Human mobilized-blood CD34+ cells before and after 14 days of culture on 2D polystyrene or 3D PDMS scaffolds [1-195 of 390]

CD34-enriched hematopoietic stem and progenitor cells from the mobilized peripheral blood of healthy donors were profiled at the start of culture. They were then grown for 14 days in an expansion medium with SCF, TPO, FLT3 ligand, IL-3 and valproic acid, on one of three surfaces: flat polystyrene, an uncoated 3D polydimethylsiloxane (PDMS) scaffold modelled on bone marrow structure, or the same scaffold coated with silicon oxide. The cultured cells were analysed as whole, unsorted populations, so they include the progeny that differentiated during expansion as well as the remaining stem cells.

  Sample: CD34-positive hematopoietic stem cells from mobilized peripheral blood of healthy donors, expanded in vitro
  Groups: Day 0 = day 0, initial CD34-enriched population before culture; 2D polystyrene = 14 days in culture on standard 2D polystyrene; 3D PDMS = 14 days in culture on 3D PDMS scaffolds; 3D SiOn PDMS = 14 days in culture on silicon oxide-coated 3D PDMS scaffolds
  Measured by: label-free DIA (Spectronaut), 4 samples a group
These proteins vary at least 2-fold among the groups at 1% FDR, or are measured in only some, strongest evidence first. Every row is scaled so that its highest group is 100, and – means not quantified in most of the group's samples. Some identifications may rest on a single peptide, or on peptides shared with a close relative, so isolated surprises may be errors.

  DEFA1/DEFA3; Day 0 = 100, 2D polystyrene = 2, 3D PDMS = 2, 3D SiOn PDMS = 2
  RHAG; Day 0 = 4, 2D polystyrene = 76, 3D PDMS = 92, 3D SiOn PDMS = 100
  TPSB2/TPSAB1; Day 0 = 8, 2D polystyrene = 60, 3D PDMS = 100, 3D SiOn PDMS = 92
  GGT1; Day 0 = 8, 2D polystyrene = 71, 3D PDMS = 100, 3D SiOn PDMS = 91
  MYL4; Day 0 = 15, 2D polystyrene = 84, 3D PDMS = 100, 3D SiOn PDMS = 97
  AZU1; Day 0 = 9, 2D polystyrene = 93, 3D PDMS = 95, 3D SiOn PDMS = 100
  CPA3; Day 0 = 8, 2D polystyrene = 69, 3D PDMS = 100, 3D SiOn PDMS = 94
  PNCK; Day 0 = 100, 2D polystyrene = 10, 3D PDMS = 34, 3D SiOn PDMS = 29
  FCGR2B; Day 0 = 8, 2D polystyrene = 100, 3D PDMS = 68, 3D SiOn PDMS = 76
  PRG2; Day 0 = 7, 2D polystyrene = 74, 3D PDMS = 82, 3D SiOn PDMS = 100
  TUBB2A; Day 0 = 11, 2D polystyrene = 99, 3D PDMS = 100, 3D SiOn PDMS = 95
  GM2A; Day 0 = 13, 2D polystyrene = 93, 3D PDMS = 100, 3D SiOn PDMS = 76
  EPX; Day 0 = 14, 2D polystyrene = 100, 3D PDMS = 99, 3D SiOn PDMS = 80
  HCK; Day 0 = 20, 2D polystyrene = 100, 3D PDMS = 95, 3D SiOn PDMS = 97
  HMGA2; Day 0 = 100, 2D polystyrene = 13, 3D PDMS = 16, 3D SiOn PDMS = 21
  ERG; Day 0 = 100, 2D polystyrene = 15, 3D PDMS = 18, 3D SiOn PDMS = 14
  AIF1L; Day 0 = 100, 2D polystyrene = 11, 3D PDMS = 11, 3D SiOn PDMS = 12
  TP53I11; Day 0 = 14, 2D polystyrene = 68, 3D PDMS = 99, 3D SiOn PDMS = 100
  SLC67A1; Day 0 = 11, 2D polystyrene = 74, 3D PDMS = 100, 3D SiOn PDMS = 96
  ALOX5AP; Day 0 = 17, 2D polystyrene = 100, 3D PDMS = 51, 3D SiOn PDMS = 67
  BPI; Day 0 = 11, 2D polystyrene = 75, 3D PDMS = 100, 3D SiOn PDMS = 73
  ACSL4; Day 0 = 21, 2D polystyrene = 100, 3D PDMS = 88, 3D SiOn PDMS = 86
  HPGD; Day 0 = 11, 2D polystyrene = 72, 3D PDMS = 100, 3D SiOn PDMS = 75
  GNG2; Day 0 = 24, 2D polystyrene = 100, 3D PDMS = 88, 3D SiOn PDMS = 87
  LGALS3; Day 0 = 13, 2D polystyrene = 66, 3D PDMS = 100, 3D SiOn PDMS = 86
  SMIM1; Day 0 = 18, 2D polystyrene = 75, 3D PDMS = 75, 3D SiOn PDMS = 100
  CHDH; Day 0 = 18, 2D polystyrene = 100, 3D PDMS = 61, 3D SiOn PDMS = 67
  GLUL; Day 0 = 18, 2D polystyrene = 100, 3D PDMS = 78, 3D SiOn PDMS = 76
  SELPLG; Day 0 = 19, 2D polystyrene = 93, 3D PDMS = 100, 3D SiOn PDMS = 91
  ENO2; Day 0 = 26, 2D polystyrene = 82, 3D PDMS = 100, 3D SiOn PDMS = 96
  CALB2; Day 0 = 18, 2D polystyrene = 71, 3D PDMS = 100, 3D SiOn PDMS = 72
  BIN1; Day 0 = 100, 2D polystyrene = 18, 3D PDMS = 25, 3D SiOn PDMS = 17
  HOXA10; Day 0 = 100, 2D polystyrene = 15, 3D PDMS = 15, 3D SiOn PDMS = 20
  CA1; Day 0 = 16, 2D polystyrene = 69, 3D PDMS = 100, 3D SiOn PDMS = 93
  LIPA; Day 0 = 26, 2D polystyrene = 100, 3D PDMS = 99, 3D SiOn PDMS = 88
  SLC17A5; Day 0 = 27, 2D polystyrene = 87, 3D PDMS = 98, 3D SiOn PDMS = 100
  NUBPL; Day 0 = 100, 2D polystyrene = 15, 3D PDMS = 22, 3D SiOn PDMS = 25
  HPGDS; Day 0 = 14, 2D polystyrene = 48, 3D PDMS = 100, 3D SiOn PDMS = 66
  VWA5A; Day 0 = 20, 2D polystyrene = 70, 3D PDMS = 100, 3D SiOn PDMS = 81
  CPQ; Day 0 = 22, 2D polystyrene = 69, 3D PDMS = 100, 3D SiOn PDMS = 90
  APOE; Day 0 = 25, 2D polystyrene = 72, 3D PDMS = 100, 3D SiOn PDMS = 83
  PROS1; Day 0 = 22, 2D polystyrene = 72, 3D PDMS = 100, 3D SiOn PDMS = 97
  MEIS1; Day 0 = 100, 2D polystyrene = 23, 3D PDMS = 19, 3D SiOn PDMS = 26
  RAB6B; Day 0 = 23, 2D polystyrene = 84, 3D PDMS = 91, 3D SiOn PDMS = 100
  APOBR; Day 0 = 20, 2D polystyrene = 90, 3D PDMS = 100, 3D SiOn PDMS = 92
  HYAL3; Day 0 = 20, 2D polystyrene = 100, 3D PDMS = 81, 3D SiOn PDMS = 76
  TCF4; Day 0 = 100, 2D polystyrene = 29, 3D PDMS = 29, 3D SiOn PDMS = 22
  SELP; Day 0 = 100, 2D polystyrene = 23, 3D PDMS = 14, 3D SiOn PDMS = 16
  OTULINL; Day 0 = 24, 2D polystyrene = 84, 3D PDMS = 100, 3D SiOn PDMS = 75
  ZNF593; Day 0 = 100, 2D polystyrene = 24, 3D PDMS = 25, 3D SiOn PDMS = 23
  ZSCAN31; Day 0 = 47, 2D polystyrene = 15, 3D PDMS = 100, 3D SiOn PDMS = –
  HSPG2; Day 0 = 28, 2D polystyrene = 84, 3D PDMS = 86, 3D SiOn PDMS = 100
  FGF2; Day 0 = 18, 2D polystyrene = 100, 3D PDMS = 48, 3D SiOn PDMS = 58
  HNRNPA0; Day 0 = 100, 2D polystyrene = 36, 3D PDMS = 35, 3D SiOn PDMS = 32
  GALE; Day 0 = 32, 2D polystyrene = 99, 3D PDMS = 100, 3D SiOn PDMS = 80
  BCL2L11; Day 0 = 21, 2D polystyrene = 100, 3D PDMS = 86, 3D SiOn PDMS = 91
  SPTA1; Day 0 = 24, 2D polystyrene = 79, 3D PDMS = 87, 3D SiOn PDMS = 100
  ETV6; Day 0 = 100, 2D polystyrene = 31, 3D PDMS = 28, 3D SiOn PDMS = 25
  SUCNR1; Day 0 = 26, 2D polystyrene = 88, 3D PDMS = 92, 3D SiOn PDMS = 100
  BCL11A; Day 0 = 100, 2D polystyrene = 33, 3D PDMS = 26, 3D SiOn PDMS = 27
  GALNT3; Day 0 = 24, 2D polystyrene = 92, 3D PDMS = 100, 3D SiOn PDMS = 82
  SKAP1; Day 0 = 21, 2D polystyrene = 91, 3D PDMS = 83, 3D SiOn PDMS = 100
  CACTIN; Day 0 = 100, 2D polystyrene = 28, 3D PDMS = 20, 3D SiOn PDMS = 28
  CD63; Day 0 = 25, 2D polystyrene = 82, 3D PDMS = 100, 3D SiOn PDMS = 86
  LSS; Day 0 = 28, 2D polystyrene = 68, 3D PDMS = 100, 3D SiOn PDMS = 84
  SURF2; Day 0 = 100, 2D polystyrene = 20, 3D PDMS = –, 3D SiOn PDMS = –
  DOK2; Day 0 = 23, 2D polystyrene = 96, 3D PDMS = 99, 3D SiOn PDMS = 100
  MSMO1; Day 0 = 23, 2D polystyrene = 71, 3D PDMS = 100, 3D SiOn PDMS = 86
  CPOX; Day 0 = 28, 2D polystyrene = 74, 3D PDMS = 91, 3D SiOn PDMS = 100
  RILPL1; Day 0 = 28, 2D polystyrene = 65, 3D PDMS = 100, 3D SiOn PDMS = 91
  AEBP2; Day 0 = 100, 2D polystyrene = 28, 3D PDMS = 27, 3D SiOn PDMS = 39
  SMAD5; Day 0 = 100, 2D polystyrene = 53, 3D PDMS = 22, 3D SiOn PDMS = 59
  AHSP; Day 0 = 20, 2D polystyrene = 100, 3D PDMS = 66, 3D SiOn PDMS = 74
  DIPK2A; Day 0 = 33, 2D polystyrene = 94, 3D PDMS = 100, 3D SiOn PDMS = 94
  P4HA1; Day 0 = 23, 2D polystyrene = 74, 3D PDMS = 92, 3D SiOn PDMS = 100
  SEC14L2; Day 0 = 27, 2D polystyrene = 100, 3D PDMS = 96, 3D SiOn PDMS = 93
  CORO2A; Day 0 = 24, 2D polystyrene = 96, 3D PDMS = 100, 3D SiOn PDMS = 99
  DDX27; Day 0 = 100, 2D polystyrene = 41, 3D PDMS = 37, 3D SiOn PDMS = 43
  AK4; Day 0 = 31, 2D polystyrene = 81, 3D PDMS = 100, 3D SiOn PDMS = 92
  TPCN1; Day 0 = 25, 2D polystyrene = 100, 3D PDMS = 83, 3D SiOn PDMS = 97
  YBX3; Day 0 = 100, 2D polystyrene = 37, 3D PDMS = 38, 3D SiOn PDMS = 38
  TRAF5; Day 0 = 100, 2D polystyrene = –, 3D PDMS = –, 3D SiOn PDMS = 23
  AKAP12; Day 0 = 24, 2D polystyrene = 100, 3D PDMS = 70, 3D SiOn PDMS = 74
  SLC44A1; Day 0 = 38, 2D polystyrene = 100, 3D PDMS = 90, 3D SiOn PDMS = 100
  DMTN; Day 0 = 30, 2D polystyrene = 85, 3D PDMS = 85, 3D SiOn PDMS = 100
  ACSS2; Day 0 = 31, 2D polystyrene = 75, 3D PDMS = 100, 3D SiOn PDMS = 88
  NPC2; Day 0 = 28, 2D polystyrene = 73, 3D PDMS = 100, 3D SiOn PDMS = 89
  CST3; Day 0 = 28, 2D polystyrene = 75, 3D PDMS = 95, 3D SiOn PDMS = 100
  DHCR7; Day 0 = 27, 2D polystyrene = 88, 3D PDMS = 100, 3D SiOn PDMS = 98
  ATG4A; Day 0 = 25, 2D polystyrene = 100, 3D PDMS = 92, 3D SiOn PDMS = 95
  ITGAX; Day 0 = 31, 2D polystyrene = 91, 3D PDMS = 100, 3D SiOn PDMS = 79
  QPRT; Day 0 = 23, 2D polystyrene = 100, 3D PDMS = 91, 3D SiOn PDMS = 82
  GATM; Day 0 = 29, 2D polystyrene = 100, 3D PDMS = 87, 3D SiOn PDMS = 85
  USP13; Day 0 = 100, 2D polystyrene = 27, 3D PDMS = 30, 3D SiOn PDMS = 23
  KAT5; Day 0 = 100, 2D polystyrene = 39, 3D PDMS = 36, 3D SiOn PDMS = 29
  AKR1C2; Day 0 = 22, 2D polystyrene = 90, 3D PDMS = 100, 3D SiOn PDMS = 85
  SAMD1; Day 0 = 100, 2D polystyrene = 38, 3D PDMS = 25, 3D SiOn PDMS = 27
  BTK; Day 0 = 35, 2D polystyrene = 90, 3D PDMS = 100, 3D SiOn PDMS = 100
  GRAP; Day 0 = 100, 2D polystyrene = 23, 3D PDMS = 24, 3D SiOn PDMS = 28
  VWF; Day 0 = 100, 2D polystyrene = 24, 3D PDMS = 22, 3D SiOn PDMS = 32
  MVD; Day 0 = 28, 2D polystyrene = 72, 3D PDMS = 100, 3D SiOn PDMS = 89
  SLC39A14; Day 0 = 100, 2D polystyrene = 26, 3D PDMS = 28, 3D SiOn PDMS = 29
  ZNF644; Day 0 = 100, 2D polystyrene = 49, 3D PDMS = 28, 3D SiOn PDMS = 35
  DTL; Day 0 = 100, 2D polystyrene = 41, 3D PDMS = 28, 3D SiOn PDMS = 33
  ALDOC; Day 0 = 23, 2D polystyrene = 78, 3D PDMS = 100, 3D SiOn PDMS = 78
  TBPL1; Day 0 = 39, 2D polystyrene = 95, 3D PDMS = 100, 3D SiOn PDMS = 99
  LYZ; Day 0 = 24, 2D polystyrene = 100, 3D PDMS = 96, 3D SiOn PDMS = 84
  RTN2; Day 0 = 33, 2D polystyrene = 89, 3D PDMS = 100, 3D SiOn PDMS = 95
  SHQ1; Day 0 = 100, 2D polystyrene = 25, 3D PDMS = 30, 3D SiOn PDMS = 35
  DIAPH1; Day 0 = 40, 2D polystyrene = 82, 3D PDMS = 100, 3D SiOn PDMS = 100
  SEPTIN5; Day 0 = 100, 2D polystyrene = 33, 3D PDMS = 89, 3D SiOn PDMS = 82
  MPO; Day 0 = 25, 2D polystyrene = 100, 3D PDMS = 81, 3D SiOn PDMS = 68
  RPL22L1; Day 0 = 100, 2D polystyrene = 44, 3D PDMS = 32, 3D SiOn PDMS = 34
  ANKS3; Day 0 = 28, 2D polystyrene = 52, 3D PDMS = 100, 3D SiOn PDMS = 88
  EGLN1; Day 0 = 32, 2D polystyrene = 92, 3D PDMS = 100, 3D SiOn PDMS = 91
  FCGR2A; Day 0 = 31, 2D polystyrene = 84, 3D PDMS = 93, 3D SiOn PDMS = 100
  PPFIBP1; Day 0 = 100, 2D polystyrene = 28, 3D PDMS = 36, 3D SiOn PDMS = 32
  CENPV; Day 0 = 100, 2D polystyrene = 70, 3D PDMS = 28, 3D SiOn PDMS = 36
  RPL35; Day 0 = 100, 2D polystyrene = 49, 3D PDMS = 46, 3D SiOn PDMS = 40
  PPP1R13L; Day 0 = 31, 2D polystyrene = 95, 3D PDMS = 100, 3D SiOn PDMS = 91
  THAP11; Day 0 = 100, 2D polystyrene = 48, 3D PDMS = 40, 3D SiOn PDMS = 45
  NRIP1; Day 0 = 100, 2D polystyrene = 36, 3D PDMS = 31, 3D SiOn PDMS = 39
  PTPRCAP; Day 0 = 100, 2D polystyrene = 27, 3D PDMS = 31, 3D SiOn PDMS = 33
  LDHD; Day 0 = 32, 2D polystyrene = 95, 3D PDMS = 98, 3D SiOn PDMS = 100
  SERPINB10; Day 0 = 28, 2D polystyrene = 100, 3D PDMS = 95, 3D SiOn PDMS = 88
  RPL24; Day 0 = 100, 2D polystyrene = 34, 3D PDMS = 38, 3D SiOn PDMS = 34
  SFT2D3; Day 0 = 100, 2D polystyrene = 53, 3D PDMS = 35, 3D SiOn PDMS = 43
  VSIR; Day 0 = 29, 2D polystyrene = 100, 3D PDMS = 99, 3D SiOn PDMS = 87
  TST; Day 0 = 35, 2D polystyrene = 74, 3D PDMS = 100, 3D SiOn PDMS = 82
  PALLD; Day 0 = 27, 2D polystyrene = 89, 3D PDMS = 100, 3D SiOn PDMS = 90
  FPGS; Day 0 = 100, 2D polystyrene = 34, 3D PDMS = 32, 3D SiOn PDMS = 35
  TENM2; Day 0 = 100, 2D polystyrene = 35, 3D PDMS = 37, 3D SiOn PDMS = 46
  RPS19BP1; Day 0 = 100, 2D polystyrene = 46, 3D PDMS = 37, 3D SiOn PDMS = 44
  PRTN3; Day 0 = 32, 2D polystyrene = 100, 3D PDMS = 96, 3D SiOn PDMS = 96
  FKBP11; Day 0 = 100, 2D polystyrene = 33, 3D PDMS = 35, 3D SiOn PDMS = 32
  MTHFR; Day 0 = 35, 2D polystyrene = 73, 3D PDMS = 100, 3D SiOn PDMS = 89
  OSTM1; Day 0 = 34, 2D polystyrene = 87, 3D PDMS = 100, 3D SiOn PDMS = 92
  CTSG; Day 0 = 31, 2D polystyrene = 87, 3D PDMS = 100, 3D SiOn PDMS = 78
  GCSAML; Day 0 = 29, 2D polystyrene = 59, 3D PDMS = 100, 3D SiOn PDMS = 87
  CD300A; Day 0 = 28, 2D polystyrene = 91, 3D PDMS = 95, 3D SiOn PDMS = 100
  S100A6; Day 0 = 28, 2D polystyrene = 100, 3D PDMS = 95, 3D SiOn PDMS = 86
  GBP7; Day 0 = 100, 2D polystyrene = 32, 3D PDMS = 27, 3D SiOn PDMS = 34
  PFKFB4; Day 0 = 34, 2D polystyrene = 97, 3D PDMS = 95, 3D SiOn PDMS = 100
  C11orf98; Day 0 = 100, 2D polystyrene = 46, 3D PDMS = 32, 3D SiOn PDMS = 38
  ARHGAP18; Day 0 = 35, 2D polystyrene = 75, 3D PDMS = 100, 3D SiOn PDMS = 90
  CAMK1; Day 0 = 32, 2D polystyrene = 99, 3D PDMS = 100, 3D SiOn PDMS = 94
  PRKAR2B; Day 0 = 37, 2D polystyrene = 79, 3D PDMS = 100, 3D SiOn PDMS = 92
  CREG1; Day 0 = 30, 2D polystyrene = 83, 3D PDMS = 100, 3D SiOn PDMS = 92
  CTBS; Day 0 = 31, 2D polystyrene = 83, 3D PDMS = 93, 3D SiOn PDMS = 100
  L3MBTL2; Day 0 = 100, 2D polystyrene = 41, 3D PDMS = 36, 3D SiOn PDMS = 40
  AAK1; Day 0 = 35, 2D polystyrene = 100, 3D PDMS = 84, 3D SiOn PDMS = 80
  FYB1; Day 0 = 31, 2D polystyrene = 100, 3D PDMS = 95, 3D SiOn PDMS = 98
  PELO; Day 0 = 41, 2D polystyrene = 93, 3D PDMS = 94, 3D SiOn PDMS = 100
  CTSH; Day 0 = 27, 2D polystyrene = 59, 3D PDMS = 100, 3D SiOn PDMS = 95
  SELL; Day 0 = 100, 2D polystyrene = 54, 3D PDMS = 43, 3D SiOn PDMS = 31
  NIBAN2; Day 0 = 36, 2D polystyrene = 79, 3D PDMS = 100, 3D SiOn PDMS = 99
  ING3; Day 0 = 100, 2D polystyrene = 31, 3D PDMS = 30, 3D SiOn PDMS = 45
  RPL36A; Day 0 = 100, 2D polystyrene = 36, 3D PDMS = 36, 3D SiOn PDMS = 39
  ZNF280C; Day 0 = 100, 2D polystyrene = 40, 3D PDMS = 32, 3D SiOn PDMS = 46
  MANF; Day 0 = 37, 2D polystyrene = 85, 3D PDMS = 100, 3D SiOn PDMS = 100
  SETMAR; Day 0 = 100, 2D polystyrene = 37, 3D PDMS = 37, 3D SiOn PDMS = 37
  PGPEP1; Day 0 = 46, 2D polystyrene = 96, 3D PDMS = 100, 3D SiOn PDMS = 91
  DNMT3B; Day 0 = 100, 2D polystyrene = 37, 3D PDMS = 34, 3D SiOn PDMS = 39
  REEP5; Day 0 = 36, 2D polystyrene = 86, 3D PDMS = 100, 3D SiOn PDMS = 93
  GMPR; Day 0 = 34, 2D polystyrene = 73, 3D PDMS = 92, 3D SiOn PDMS = 100
  NHSL3; Day 0 = 36, 2D polystyrene = 75, 3D PDMS = 81, 3D SiOn PDMS = 100
  SLC2A1; Day 0 = 31, 2D polystyrene = 77, 3D PDMS = 100, 3D SiOn PDMS = 97
  ALOX5; Day 0 = 34, 2D polystyrene = 100, 3D PDMS = 79, 3D SiOn PDMS = 79
  CNBP; Day 0 = 100, 2D polystyrene = 29, 3D PDMS = 34, 3D SiOn PDMS = 46
  NOP14; Day 0 = 100, 2D polystyrene = 59, 3D PDMS = 40, 3D SiOn PDMS = 47
  RAB11FIP1; Day 0 = 40, 2D polystyrene = 88, 3D PDMS = 95, 3D SiOn PDMS = 100
  ACSL3; Day 0 = 40, 2D polystyrene = 91, 3D PDMS = 100, 3D SiOn PDMS = 90
  SLX9; Day 0 = 100, 2D polystyrene = 48, 3D PDMS = 37, 3D SiOn PDMS = 49
  MTERF3; Day 0 = 100, 2D polystyrene = 39, 3D PDMS = 56, 3D SiOn PDMS = 52
  URB2; Day 0 = 100, 2D polystyrene = 55, 3D PDMS = 37, 3D SiOn PDMS = 32
  ASB9; Day 0 = 100, 2D polystyrene = 32, 3D PDMS = 40, 3D SiOn PDMS = 34
  CST7; Day 0 = 32, 2D polystyrene = 85, 3D PDMS = 100, 3D SiOn PDMS = 73
  SSBP2; Day 0 = 100, 2D polystyrene = 33, 3D PDMS = 43, 3D SiOn PDMS = 40
  DNASE2; Day 0 = 37, 2D polystyrene = 66, 3D PDMS = 100, 3D SiOn PDMS = 67
  EBP; Day 0 = 32, 2D polystyrene = 74, 3D PDMS = 100, 3D SiOn PDMS = 95
  SYPL1; Day 0 = 100, 2D polystyrene = 41, 3D PDMS = 45, 3D SiOn PDMS = 33
  DBI; Day 0 = 31, 2D polystyrene = 82, 3D PDMS = 93, 3D SiOn PDMS = 100
  LMNA; Day 0 = 41, 2D polystyrene = 94, 3D PDMS = 94, 3D SiOn PDMS = 100
  DTD2; Day 0 = 100, 2D polystyrene = 32, 3D PDMS = 41, 3D SiOn PDMS = 45
  FYTTD1; Day 0 = 100, 2D polystyrene = 44, 3D PDMS = 40, 3D SiOn PDMS = 39
  TXNIP; Day 0 = 35, 2D polystyrene = 70, 3D PDMS = 95, 3D SiOn PDMS = 100
  TFRC; Day 0 = 40, 2D polystyrene = 100, 3D PDMS = 94, 3D SiOn PDMS = 87
  HSD17B4; Day 0 = 38, 2D polystyrene = 92, 3D PDMS = 100, 3D SiOn PDMS = 90
  APAF1; Day 0 = 41, 2D polystyrene = 92, 3D PDMS = 100, 3D SiOn PDMS = 93
  NCS1; Day 0 = 37, 2D polystyrene = 100, 3D PDMS = 87, 3D SiOn PDMS = 92
  PI4K2A; Day 0 = 41, 2D polystyrene = 90, 3D PDMS = 99, 3D SiOn PDMS = 100
  NIFK; Day 0 = 100, 2D polystyrene = 45, 3D PDMS = 42, 3D SiOn PDMS = 42
  MZB1; Day 0 = 100, 2D polystyrene = 32, 3D PDMS = 36, 3D SiOn PDMS = 37
  SLC2A5; Day 0 = 100, 2D polystyrene = 59, 3D PDMS = 39, 3D SiOn PDMS = 42
  MRFAP1; Day 0 = 100, 2D polystyrene = 40, 3D PDMS = 48, 3D SiOn PDMS = 45

The starting population has the highest levels of the stem and progenitor-associated HMGA2 and ERG. After culture on every surface, proteins of differentiated lineages rise: mast-cell tryptase and carboxypeptidase A3, eosinophil PRG2 and peroxidase, erythroid RHAG and SMIM1, and the neutrophil granule proteins azurocidin and BPI. Neutrophil defensins are far higher at day 0, which probably reflects residual mature granulocytes in the CD34-enriched preparation; the three culture surfaces differ much less from each other than from day 0.